Positive-mode lipid profile of microdissected airways from BALB/c mice given house dust mite and/or ozone

Male and female BALB/c mice were sensitized and challenged intranasally with house dust mite allergen or saline vehicle. After each challenge they breathed filtered air or 0.5 ppm ozone for 6 hours a day. The conducting airways were then dissected free of the surrounding lung tissue and their lipids profiled by reversed-phase LC-MS in positive ion mode. House dust mite sensitization models allergic asthma, and ozone is a pollutant known to worsen asthma.

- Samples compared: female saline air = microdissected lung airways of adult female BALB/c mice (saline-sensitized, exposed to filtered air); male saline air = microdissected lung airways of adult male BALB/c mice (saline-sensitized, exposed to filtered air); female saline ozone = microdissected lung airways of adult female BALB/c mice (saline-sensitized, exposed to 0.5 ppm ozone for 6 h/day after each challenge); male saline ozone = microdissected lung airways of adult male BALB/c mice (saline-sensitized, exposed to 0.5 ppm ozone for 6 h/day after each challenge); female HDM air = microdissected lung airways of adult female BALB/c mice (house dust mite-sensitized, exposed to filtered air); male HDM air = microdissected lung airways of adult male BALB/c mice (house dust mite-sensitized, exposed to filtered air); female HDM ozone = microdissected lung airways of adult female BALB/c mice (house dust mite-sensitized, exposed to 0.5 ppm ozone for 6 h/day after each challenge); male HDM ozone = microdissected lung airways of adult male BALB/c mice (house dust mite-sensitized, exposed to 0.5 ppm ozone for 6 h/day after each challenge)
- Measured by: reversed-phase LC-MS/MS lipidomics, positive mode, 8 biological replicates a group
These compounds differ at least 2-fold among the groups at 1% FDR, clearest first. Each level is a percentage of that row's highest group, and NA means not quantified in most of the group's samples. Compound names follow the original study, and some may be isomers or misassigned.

name,female saline air,male saline air,female saline ozone,male saline ozone,female HDM air,male HDM air,female HDM ozone,male HDM ozone
PC O-42:6 or PC P-42:5,2,8,3,3,100,72,78,95
LPC 20:0,20,90,9,60,19,100,64,16
PC O-44:4 or PC P-44:5,11,11,4,5,100,75,63,87
HexCer 18:1;O2/16:0,19,14,9,10,100,88,81,85
TG 18:1_18:1_18:3;O,57,100,48,100,12,54,6,5
Gal-Gal-Cer 18:1/16:0,6,7,7,7,100,64,80,91
TG 16:0_18:1_18:3;O,70,96,55,100,17,65,9,9
TG 16:0_18:1_18:2;O,85,85,60,100,26,61,13,12
PS 34:2,39,40,15,24,100,95,88,87
BMP 44:12,33,38,20,28,100,91,65,74
PC 37:5,42,63,14,36,82,100,63,77
PC 44:8,31,20,20,22,100,53,55,69
BMP 42:10,28,26,15,18,100,68,55,70
PC O-42:4 or PC P-42:5,41,37,19,27,100,78,76,98
PS 18:0_18:2,50,64,23,37,100,97,88,93
BMP 44:11,31,39,16,32,100,88,67,75
PE 36:2,53,67,36,54,98,93,100,89
GlcCer 18:1;O2/24:1,34,51,24,34,100,67,85,80
HexCer 18:1;O2/24:2,32,50,26,34,99,74,100,100
PS 32:0,46,49,10,26,97,100,72,67
PC 42:10,57,69,31,45,94,98,81,100
BMP 40:8,37,42,21,31,93,100,77,74
PC 36:5,45,55,23,42,74,100,60,67
PC 20:4_22:4,46,46,30,31,98,62,77,100
PS 38:6,54,49,25,41,91,100,72,82
PC O-40:3 or PC P-40:4,56,49,25,32,100,78,70,100
CE 22:6,23,43,7,25,69,100,71,69
PS 36:4,54,45,20,30,90,100,68,71
LPC 19:0,48,94,27,56,54,100,64,39
CAR 18:2,52,69,24,45,59,100,74,54
PC 34:4,55,53,31,40,95,100,66,80
PC 44:9,35,22,14,31,100,50,62,77
LPC 20:2,60,67,29,39,86,100,78,67
GlcCer 18:1;O2/22:0,43,65,32,42,96,69,100,86
PC 32:2,56,54,26,43,73,100,51,60
CAR 18:1,55,57,24,48,70,100,67,60
CAR 16:0,44,50,24,40,70,100,64,53
PC 31:0,58,69,26,46,70,100,43,51
PC 44:10,53,60,31,33,100,83,87,100
PI 36:2,52,72,37,55,99,100,100,91
PS 40:7,78,89,29,54,82,100,74,71
PC 31:1,52,57,24,41,65,100,46,52
PC 42:6,48,70,38,49,87,82,97,100
LPC 15:0,60,72,26,42,75,100,50,49
LPC 16:1,62,63,26,48,77,100,44,43
PC 35:0,59,100,29,45,45,85,41,42
LPE 18:1,88,100,57,82,57,76,39,40
LPC 22:5,77,100,56,74,48,86,40,32
PS 42:4,71,81,31,37,100,83,73,95
TG 46:4,41,70,43,100,19,28,34,24
LPC 20:3,90,100,44,75,59,89,26,28
NAE 6:0,100,27,44,42,87,90,26,63
PE 36:5,65,70,28,56,69,100,55,61
PI 40:4,57,61,44,51,90,83,88,100
PE P-18:2_22:5,57,100,29,45,57,96,84,96
HexCer 18:1;O2/20:0,49,69,36,45,77,54,100,75
PC 30:1,51,45,24,47,59,100,37,42
TG 44:2,49,54,53,100,23,27,29,24
PC 29:0,63,62,29,38,62,100,37,46
TG 8:0_18:1_18:2,49,61,56,100,23,34,29,28
TG 9:0_16:0_18:1,53,44,58,100,26,20,22,24
TG 18:2_18:3_22:6,70,100,57,86,20,35,37,28
TG 9:0_16:0_18:2,48,54,50,100,21,20,28,24
TG 48:5,43,64,41,100,19,26,29,22
TG 46:3,48,63,52,100,25,29,33,29
LPC 14:0,65,51,14,50,59,100,39,36
TG 58:4,47,100,44,97,36,62,72,39
PC 32:3,70,53,28,37,72,100,36,56
TG 54:7,58,89,57,100,33,42,37,32
TG 42:0,56,55,60,100,33,31,27,27
LPC 22:4,100,87,45,41,40,79,29,30
TG 16:0_18:1_18:3;O2,100,89,68,90,67,59,44,57
PS 40:2,88,100,36,45,48,89,39,43
PG 16:0_20:4,71,54,27,40,74,100,34,48
TG 16:1_18:2_18:4,45,73,50,100,22,33,27,24
TG 54:8,68,81,62,100,35,40,31,41
PG 16:0_22:6,72,69,29,49,59,100,32,46
HexCer 18:1;O2/18:0,38,70,37,48,78,45,100,85
TG 44:1,58,52,62,100,34,36,27,32
PI 34:2,43,82,44,58,66,72,100,73
TG 54:6,47,93,45,100,29,43,42,30
TG 42:3,59,66,61,100,28,31,30,31
TG 42:1,61,55,62,100,36,33,28,29
TG 48:4,46,80,47,100,28,37,40,36
TG 40:0,64,54,60,100,37,31,29,31
TG 56:0,58,59,38,26,100,85,72,68
TG 40:1,86,56,70,100,40,35,28,35
TG 14:0_18:2_20:5,58,58,58,100,30,34,29,34
TG 42:2,76,63,66,100,35,41,30,35
PG 32:1,67,57,34,62,56,100,31,46
TG 58:0,43,65,34,22,100,95,70,76
Nicotinamide,51,51,42,89,89,100,51,49
PC 17:0,91,100,45,57,60,77,38,48
PC 41:6,42,100,38,63,36,63,92,51
PC 28:0,73,68,39,49,53,100,31,44
TG 52:6,67,78,69,100,42,42,36,46
HexCer 18:1;O2/23:0,52,88,45,60,89,76,100,85
TG 50:5,50,68,55,100,33,35,31,33
TG 50:6,51,74,54,100,35,29,30,36
TG 62:4,64,100,46,82,39,57,60,43
LPC 22:6,74,100,67,92,61,83,54,46
TG 46:2,50,61,53,100,31,34,30,31
TG 53:5,53,100,50,94,35,48,44,38
TG 58:3,55,100,49,90,37,62,70,43
TG 14:0_15:0_18:2,47,71,52,100,33,34,31,33
TG 58:2,75,100,47,95,50,67,59,47
TG 16:0_18:1_18:1;O,62,64,55,100,37,56,34,31
TG 58:10,55,100,55,85,32,50,49,45
DG 41:7,86,50,81,100,51,44,32,41
LPE 22:4,97,100,48,59,68,97,47,45
TG 56:4,56,97,55,100,44,67,64,47
TG 53:0,74,85,51,22,100,82,60,73
TG 51:4,47,88,48,100,35,47,41,38
TG 52:0,77,65,59,24,100,70,58,73
TG 49:3,45,70,47,100,37,38,34,38
TG 46:1,71,63,64,100,49,47,33,39
TG 52:5,53,84,57,100,35,46,45,45
TG 56:5,64,100,54,94,47,59,63,49
TG 49:1,65,71,62,100,52,44,36,41
DG 43:8,77,63,65,100,43,40,37,41
PE P-20:0_22:4,100,84,42,43,59,81,40,54
TG 48:2,65,73,62,100,47,51,35,43
TG 56:3,55,97,59,100,43,63,62,49
TG 15:0_18:1_22:6,82,96,66,100,52,49,43,54
PC 40:8,48,89,55,64,65,67,100,75
TG 49:2,54,81,58,100,49,44,38,39
TG 16:0_16:0_22:6,84,84,66,100,56,50,42,48
DG 43:9,71,79,72,100,38,42,40,44
TG 19:1_20:1_18:2,50,100,37,100,36,54,66,37
TG 54:5,59,99,56,100,43,52,56,45
TG 25:0_18:1_18:2,69,100,38,90,43,57,64,31
TG 56:8,71,96,65,100,46,50,47,51
TG 51:3,54,88,57,100,43,44,41,39
TG 19:1_18:2_18:2,53,100,51,97,40,52,56,47
TG 57:2,59,94,49,100,42,54,61,41
TG 44:0,96,85,79,100,66,56,41,52
TG 50:4,52,85,58,100,40,47,43,47
TG 18:1_19:1_20:1,57,100,57,98,45,60,71,47
TG 48:3,61,80,64,100,41,54,40,46
TG 51:1,72,78,67,100,57,56,44,53
TG 51:2,68,80,63,100,50,44,42,48
TG 48:1,86,76,74,100,64,59,40,50
TG 58:9,71,100,57,88,45,50,48,53
TG 16:0_16:1_22:6,77,80,80,100,59,58,38,57
TG 53:4,59,99,59,100,45,51,51,48
LPE 18:2,89,100,67,94,64,86,46,51
TG 50:3,63,81,66,100,49,54,42,49
TG 53:3,67,99,63,100,44,52,50,46
TG 18:1_19:1_18:2,51,100,52,94,40,56,58,49
TG 52:1,100,82,82,93,72,61,45,59
TG 56:9,75,92,71,100,49,49,48,56
TG 59:3,69,100,51,94,50,56,60,42
TG 14:0_16:1_22:6,73,75,79,100,53,48,41,57
TG 53:2,66,77,60,100,52,53,49,53
TG 55:2,69,92,66,100,50,62,62,51
TG 54:2,88,89,81,100,65,60,49,60
TG 55:1,84,100,61,100,59,68,63,49

Ether-linked phosphatidylcholines, hexosylceramides (including a dihexosylceramide), bis(monoacylglycero)phosphates and several phosphatidylserines are higher in all four allergen-exposed groups than in saline controls, in some cases several-fold. Bis(monoacylglycero)phosphate is a late-endosome/lysosome lipid enriched in macrophages, so part of this pattern may reflect inflammatory cells recruited into the airways rather than changes within resident airway cells. Oxidized triacylglycerols are highest in the saline groups. Triacylglycerol levels in dissected airways can also vary with how much adjacent tissue is carried along.